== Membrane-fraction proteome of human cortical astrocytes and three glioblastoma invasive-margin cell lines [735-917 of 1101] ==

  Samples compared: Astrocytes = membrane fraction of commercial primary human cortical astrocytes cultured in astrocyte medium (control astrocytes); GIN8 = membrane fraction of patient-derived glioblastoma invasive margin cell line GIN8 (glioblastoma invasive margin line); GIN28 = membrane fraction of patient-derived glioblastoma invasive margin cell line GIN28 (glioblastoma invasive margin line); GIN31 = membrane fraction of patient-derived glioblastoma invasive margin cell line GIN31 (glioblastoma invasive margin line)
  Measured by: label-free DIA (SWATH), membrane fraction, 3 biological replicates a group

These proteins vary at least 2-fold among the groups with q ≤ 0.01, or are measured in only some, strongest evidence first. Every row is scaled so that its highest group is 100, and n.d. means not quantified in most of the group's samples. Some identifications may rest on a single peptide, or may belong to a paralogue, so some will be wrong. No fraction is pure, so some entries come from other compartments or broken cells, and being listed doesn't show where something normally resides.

SWAP70: Astrocytes = 46, GIN8 = 48, GIN28 = 85, GIN31 = 100; PDLIM7: Astrocytes = 95, GIN8 = 87, GIN28 = 100, GIN31 = 40; PSMA4: Astrocytes = 58, GIN8 = 47, GIN28 = 100, GIN31 = 42; PSMB9: Astrocytes = n.d., GIN8 = 50, GIN28 = 100, GIN31 = n.d.; PACC1: Astrocytes = 100, GIN8 = 84, GIN28 = 36, GIN31 = 54; MCM5: Astrocytes = 52, GIN8 = 66, GIN28 = 100, GIN31 = 44; QSOX2: Astrocytes = 49, GIN8 = 34, GIN28 = 100, GIN31 = 69; MAN2A1: Astrocytes = 100, GIN8 = 41, GIN28 = 41, GIN31 = 42; CARS2: Astrocytes = 58, GIN8 = 100, GIN28 = 42, GIN31 = 80; FKBP2: Astrocytes = 47, GIN8 = 100, GIN28 = 96, GIN31 = 69; PNO1: Astrocytes = 100, GIN8 = n.d., GIN28 = 34, GIN31 = n.d.; NTPCR: Astrocytes = 34, GIN8 = 100, GIN28 = 58, GIN31 = 44; TM9SF4: Astrocytes = 48, GIN8 = 51, GIN28 = 43, GIN31 = 100; SYT11: Astrocytes = n.d., GIN8 = 39, GIN28 = n.d., GIN31 = 100; BTN2A1: Astrocytes = 43, GIN8 = 46, GIN28 = 44, GIN31 = 100; EPB41L2: Astrocytes = 45, GIN8 = 100, GIN28 = 52, GIN31 = 50; EIF5: Astrocytes = 39, GIN8 = 68, GIN28 = 100, GIN31 = 69; SBDS: Astrocytes = 45, GIN8 = 50, GIN28 = 59, GIN31 = 100.
GPX1: Astrocytes = 87, GIN8 = 48, GIN28 = 100, GIN31 = 71; FDPS: Astrocytes = 80, GIN8 = 100, GIN28 = 37, GIN31 = 40; RAB8B: Astrocytes = 46, GIN8 = 54, GIN28 = 50, GIN31 = 100; TNC: Astrocytes = 43, GIN8 = 100, GIN28 = 91, GIN31 = 41; ATP6AP2: Astrocytes = 65, GIN8 = 67, GIN28 = 36, GIN31 = 100; SNX8: Astrocytes = 64, GIN8 = 79, GIN28 = 39, GIN31 = 100; HNRNPA3: Astrocytes = 100, GIN8 = 41, GIN28 = 59, GIN31 = 38; DCTN4: Astrocytes = 50, GIN8 = 100, GIN28 = 63, GIN31 = 34; PIP4P2: Astrocytes = 38, GIN8 = 58, GIN28 = n.d., GIN31 = 100; LYPLA1: Astrocytes = 100, GIN8 = 63, GIN28 = 69, GIN31 = 40; DIS3: Astrocytes = 78, GIN8 = 88, GIN28 = 100, GIN31 = 40; SF3B3: Astrocytes = 100, GIN8 = 37, GIN28 = 62, GIN31 = 39; PLGRKT: Astrocytes = 100, GIN8 = 43, GIN28 = 59, GIN31 = 63; SLC25A40: Astrocytes = 45, GIN8 = 67, GIN28 = 40, GIN31 = 100; RGS20: Astrocytes = 100, GIN8 = 36, GIN28 = n.d., GIN31 = n.d.; SRSF1: Astrocytes = 77, GIN8 = 98, GIN28 = 100, GIN31 = 34; GANAB: Astrocytes = 78, GIN8 = 49, GIN28 = 100, GIN31 = 98; ALDH18A1: Astrocytes = 100, GIN8 = 42, GIN28 = 100, GIN31 = 65.
PRC1: Astrocytes = 35, GIN8 = 69, GIN28 = 59, GIN31 = 100; NXN: Astrocytes = 52, GIN8 = 100, GIN28 = 66, GIN31 = 41; BCAT2: Astrocytes = 100, GIN8 = 38, GIN28 = 76, GIN31 = 70; PRDX2: Astrocytes = 100, GIN8 = 72, GIN28 = 43, GIN31 = 69; PARP4: Astrocytes = 100, GIN8 = 49, GIN28 = 56, GIN31 = 41; TAX1BP1: Astrocytes = 38, GIN8 = 65, GIN28 = n.d., GIN31 = 100; ERGIC2: Astrocytes = 61, GIN8 = 100, GIN28 = 44, GIN31 = 68; CDH11: Astrocytes = 43, GIN8 = 55, GIN28 = 51, GIN31 = 100; DNM2: Astrocytes = 42, GIN8 = 79, GIN28 = 69, GIN31 = 100; NAV1: Astrocytes = n.d., GIN8 = 100, GIN28 = 39, GIN31 = n.d.; NAT10: Astrocytes = 83, GIN8 = 37, GIN28 = 100, GIN31 = 70; NECTIN3: Astrocytes = 60, GIN8 = 88, GIN28 = 36, GIN31 = 100; DFFA: Astrocytes = 48, GIN8 = 41, GIN28 = 100, GIN31 = 56; FKBP14: Astrocytes = 45, GIN8 = 48, GIN28 = 71, GIN31 = 100; RAD23B: Astrocytes = 46, GIN8 = 100, GIN28 = 71, GIN31 = 52; HGFAC: Astrocytes = n.d., GIN8 = 37, GIN28 = n.d., GIN31 = 100; PPIL3: Astrocytes = 37, GIN8 = 100, GIN28 = 88, GIN31 = 70; RBMS2: Astrocytes = 100, GIN8 = 61, GIN28 = n.d., GIN31 = 46.
SUGT1: Astrocytes = 82, GIN8 = 40, GIN28 = 100, GIN31 = 66; IL6ST: Astrocytes = 37, GIN8 = 68, GIN28 = 100, GIN31 = 69; TMCO1: Astrocytes = 51, GIN8 = 100, GIN28 = 45, GIN31 = 88; STEAP3: Astrocytes = 44, GIN8 = 100, GIN28 = 65, GIN31 = 50; MAN1B1: Astrocytes = 40, GIN8 = 86, GIN28 = 57, GIN31 = 100; SHMT1: Astrocytes = n.d., GIN8 = 76, GIN28 = 100, GIN31 = 38; MGAT1: Astrocytes = 100, GIN8 = 75, GIN28 = 86, GIN31 = 37; COL1A1: Astrocytes = 100, GIN8 = 66, GIN28 = 57, GIN31 = 35; HSPA4: Astrocytes = 69, GIN8 = 73, GIN28 = 100, GIN31 = 43; SEC23IP: Astrocytes = 100, GIN8 = 37, GIN28 = 91, GIN31 = 81; CD55: Astrocytes = 37, GIN8 = 59, GIN28 = n.d., GIN31 = 100; TUFM: Astrocytes = 100, GIN8 = 49, GIN28 = 57, GIN31 = 44; PURB: Astrocytes = 39, GIN8 = 73, GIN28 = 88, GIN31 = 100; NCL: Astrocytes = 62, GIN8 = 61, GIN28 = 100, GIN31 = 47; P3H3: Astrocytes = 100, GIN8 = 36, GIN28 = 64, GIN31 = 78; HACL1: Astrocytes = 84, GIN8 = 36, GIN28 = 37, GIN31 = 100; LRRC1: Astrocytes = 45, GIN8 = 100, GIN28 = 92, GIN31 = 91; UBA3: Astrocytes = 56, GIN8 = 39, GIN28 = 100, GIN31 = 74.
PLSCR1: Astrocytes = 40, GIN8 = 100, GIN28 = 96, GIN31 = 92; ACAT2: Astrocytes = 67, GIN8 = 100, GIN28 = 85, GIN31 = 36; SLC39A6: Astrocytes = 40, GIN8 = 56, GIN28 = n.d., GIN31 = 100; SACM1L: Astrocytes = 50, GIN8 = 52, GIN28 = 60, GIN31 = 100; MAGED2: Astrocytes = 43, GIN8 = 59, GIN28 = 100, GIN31 = 51; STAM: Astrocytes = n.d., GIN8 = 100, GIN28 = 42, GIN31 = 42; CNTNAP1: Astrocytes = 40, GIN8 = 100, GIN28 = n.d., GIN31 = 39; HINT1: Astrocytes = 52, GIN8 = 92, GIN28 = 100, GIN31 = 45; CEMIP2: Astrocytes = 100, GIN8 = 46, GIN28 = n.d., GIN31 = n.d.; STK24: Astrocytes = 45, GIN8 = 100, GIN28 = 51, GIN31 = 87; COTL1: Astrocytes = 78, GIN8 = 38, GIN28 = 100, GIN31 = 64; SLC35A4: Astrocytes = 53, GIN8 = 59, GIN28 = 100, GIN31 = 40; TNFRSF12A: Astrocytes = n.d., GIN8 = 44, GIN28 = n.d., GIN31 = 100; YKT6: Astrocytes = 49, GIN8 = 48, GIN28 = 56, GIN31 = 100; STX8: Astrocytes = 92, GIN8 = 84, GIN28 = 39, GIN31 = 100; COL5A1: Astrocytes = 85, GIN8 = 100, GIN28 = 70, GIN31 = 41; THOP1: Astrocytes = 42, GIN8 = 43, GIN28 = 100, GIN31 = 80; RAP1A: Astrocytes = 47, GIN8 = 86, GIN28 = 85, GIN31 = 100.
LSG1: Astrocytes = 44, GIN8 = 75, GIN28 = 100, GIN31 = 58; PDK1: Astrocytes = 87, GIN8 = 42, GIN28 = 100, GIN31 = n.d.; DYSF: Astrocytes = n.d., GIN8 = 48, GIN28 = 53, GIN31 = 100; GSTO1: Astrocytes = 100, GIN8 = 46, GIN28 = 81, GIN31 = 76; SLC7A1: Astrocytes = 100, GIN8 = 81, GIN28 = 95, GIN31 = 49; GNPDA1: Astrocytes = 51, GIN8 = 68, GIN28 = 41, GIN31 = 100; WNT5B: Astrocytes = n.d., GIN8 = 49, GIN28 = 39, GIN31 = 100; DCAKD: Astrocytes = 100, GIN8 = 39, GIN28 = 67, GIN31 = 59; PRKAR1A: Astrocytes = 42, GIN8 = 100, GIN28 = 67, GIN31 = 74; CDC5L: Astrocytes = 86, GIN8 = 38, GIN28 = 100, GIN31 = 53; UGCG: Astrocytes = 47, GIN8 = 55, GIN28 = 40, GIN31 = 100; ANXA1: Astrocytes = 100, GIN8 = 39, GIN28 = 70, GIN31 = 76; STAU2: Astrocytes = 100, GIN8 = 87, GIN28 = 44, GIN31 = 78; SEMA3C: Astrocytes = n.d., GIN8 = n.d., GIN28 = 39, GIN31 = 100; CNPY2: Astrocytes = 43, GIN8 = 100, GIN28 = 89, GIN31 = 78; RAP1B: Astrocytes = 42, GIN8 = 89, GIN28 = 72, GIN31 = 100; CAV1: Astrocytes = 47, GIN8 = 91, GIN28 = 61, GIN31 = 100; RPL22L1: Astrocytes = 100, GIN8 = 46, GIN28 = n.d., GIN31 = n.d..
PSMB4: Astrocytes = 51, GIN8 = 64, GIN28 = 100, GIN31 = 44; IARS1: Astrocytes = 90, GIN8 = 100, GIN28 = 85, GIN31 = 45; IDH1: Astrocytes = 100, GIN8 = 96, GIN28 = 47, GIN31 = 46; PRXL2A: Astrocytes = 100, GIN8 = 78, GIN28 = n.d., GIN31 = 44; MAP2K2: Astrocytes = 74, GIN8 = 41, GIN28 = 76, GIN31 = 100; PAK4: Astrocytes = 64, GIN8 = 44, GIN28 = 73, GIN31 = 100; FLOT1: Astrocytes = 58, GIN8 = 100, GIN28 = 46, GIN31 = 67; PPME1: Astrocytes = 70, GIN8 = 39, GIN28 = 100, GIN31 = 44; ELMOD2: Astrocytes = 100, GIN8 = 48, GIN28 = 44, GIN31 = 67; ARHGAP1: Astrocytes = 65, GIN8 = 49, GIN28 = 100, GIN31 = 78; TOR1AIP2: Astrocytes = 72, GIN8 = 99, GIN28 = 45, GIN31 = 100; FHOD1: Astrocytes = 86, GIN8 = 83, GIN28 = 100, GIN31 = 40; MYO1C: Astrocytes = 60, GIN8 = 100, GIN28 = 49, GIN31 = 86; ANPEP: Astrocytes = 52, GIN8 = 100, GIN28 = 54, GIN31 = n.d.; NTMT1: Astrocytes = 80, GIN8 = 100, GIN28 = 92, GIN31 = 45; MCU: Astrocytes = 100, GIN8 = 51, GIN28 = 77, GIN31 = 38; MTMR10: Astrocytes = 38, GIN8 = n.d., GIN28 = n.d., GIN31 = 100; PTP4A2: Astrocytes = 40, GIN8 = 76, GIN28 = 100, GIN31 = 64.
PRPS2: Astrocytes = 91, GIN8 = 100, GIN28 = 56, GIN31 = 44; PALS2: Astrocytes = 40, GIN8 = 66, GIN28 = 48, GIN31 = 100; POGLUT3: Astrocytes = 50, GIN8 = 60, GIN28 = 54, GIN31 = 100; PPT1: Astrocytes = 67, GIN8 = 92, GIN28 = 100, GIN31 = 46; SPATS2L: Astrocytes = 100, GIN8 = 72, GIN28 = 45, GIN31 = 66; SNX3: Astrocytes = 47, GIN8 = 73, GIN28 = 75, GIN31 = 100; EPB41L1: Astrocytes = n.d., GIN8 = 100, GIN28 = 44, GIN31 = 82; CISD1: Astrocytes = 49, GIN8 = 100, GIN28 = 74, GIN31 = 39; ADAR: Astrocytes = 100, GIN8 = 59, GIN28 = 47, GIN31 = 46; SLC39A3: Astrocytes = n.d., GIN8 = n.d., GIN28 = 41, GIN31 = 100; VCL: Astrocytes = 100, GIN8 = 49, GIN28 = 67, GIN31 = 53; STX16: Astrocytes = 54, GIN8 = 100, GIN28 = 40, GIN31 = 85; NUFIP2: Astrocytes = 40, GIN8 = 100, GIN28 = 54, GIN31 = 71; PARP1: Astrocytes = 100, GIN8 = 99, GIN28 = 49, GIN31 = 62; MIF: Astrocytes = 54, GIN8 = 73, GIN28 = 100, GIN31 = 42; SERPINH1: Astrocytes = 97, GIN8 = 44, GIN28 = 100, GIN31 = 54; MCM7: Astrocytes = 62, GIN8 = 63, GIN28 = 100, GIN31 = 42; HEXB: Astrocytes = 79, GIN8 = 100, GIN28 = 60, GIN31 = 46.
PLS3: Astrocytes = 51, GIN8 = 61, GIN28 = 47, GIN31 = 100; NOP56: Astrocytes = 100, GIN8 = 51, GIN28 = 70, GIN31 = 40; SNX5: Astrocytes = 40, GIN8 = 100, GIN28 = 79, GIN31 = 60; TFG: Astrocytes = 40, GIN8 = 55, GIN28 = 100, GIN31 = 55; SUPV3L1: Astrocytes = 100, GIN8 = 55, GIN28 = 72, GIN31 = 46; ANXA7: Astrocytes = 100, GIN8 = 46, GIN28 = 60, GIN31 = 64; SRSF9: Astrocytes = 100, GIN8 = 41, GIN28 = 43, GIN31 = 40; PBK: Astrocytes = n.d., GIN8 = 100, GIN28 = 44, GIN31 = 64; TMEM120A: Astrocytes = 64, GIN8 = 40, GIN28 = n.d., GIN31 = 100; RUVBL2: Astrocytes = 82, GIN8 = 51, GIN28 = 100, GIN31 = 46; NCAPD2: Astrocytes = 40, GIN8 = 100, GIN28 = 81, GIN31 = 62; CMPK1: Astrocytes = 46, GIN8 = 68, GIN28 = 100, GIN31 = 57; SF3A1: Astrocytes = 100, GIN8 = 48, GIN28 = 81, GIN31 = 55; RPL36AL: Astrocytes = 100, GIN8 = 59, GIN28 = 49, GIN31 = 79; CZIB: Astrocytes = 50, GIN8 = 56, GIN28 = 100, GIN31 = 45; CLGN: Astrocytes = 42, GIN8 = n.d., GIN28 = n.d., GIN31 = 100; DDRGK1: Astrocytes = 43, GIN8 = 75, GIN28 = 63, GIN31 = 100; VLDLR: Astrocytes = 100, GIN8 = n.d., GIN28 = 38, GIN31 = n.d..
RPS27L: Astrocytes = 98, GIN8 = 40, GIN28 = 100, GIN31 = 73; LAMTOR3: Astrocytes = 98, GIN8 = 94, GIN28 = 45, GIN31 = 100; SLC25A17: Astrocytes = 100, GIN8 = 92, GIN28 = 71, GIN31 = 43; NMT1: Astrocytes = 45, GIN8 = 100, GIN28 = 73, GIN31 = 52; DNAJC9: Astrocytes = 100, GIN8 = 44, GIN28 = 100, GIN31 = 58; GPI: Astrocytes = 70, GIN8 = 48, GIN28 = 100, GIN31 = 59; MRI1: Astrocytes = 45, GIN8 = 100, GIN28 = n.d., GIN31 = 46; FKBP5: Astrocytes = 100, GIN8 = 41, GIN28 = n.d., GIN31 = 50; SEPTIN11: Astrocytes = 100, GIN8 = 57, GIN28 = 44, GIN31 = 96; SRSF6: Astrocytes = 49, GIN8 = 71, GIN28 = 100, GIN31 = 46; MICU2: Astrocytes = 100, GIN8 = 62, GIN28 = 49, GIN31 = n.d.; POR: Astrocytes = 44, GIN8 = 66, GIN28 = 52, GIN31 = 100; ATRN: Astrocytes = 68, GIN8 = 65, GIN28 = 42, GIN31 = 100; FKBP8: Astrocytes = 51, GIN8 = 100, GIN28 = 47, GIN31 = 68; CALHM5: Astrocytes = n.d., GIN8 = 100, GIN28 = 44, GIN31 = 57; SELENON: Astrocytes = 100, GIN8 = 41, GIN28 = n.d., GIN31 = 51; HINT2: Astrocytes = n.d., GIN8 = 45, GIN28 = 100, GIN31 = 56; DNAJC3: Astrocytes = 44, GIN8 = 73, GIN28 = 100, GIN31 = 49.
TRIM16: Astrocytes = 45, GIN8 = 100, GIN28 = 76, GIN31 = n.d.; ACOT8: Astrocytes = 43, GIN8 = 60, GIN28 = 51, GIN31 = 100; LPAR1: Astrocytes = 100, GIN8 = 50, GIN28 = n.d., GIN31 = 37.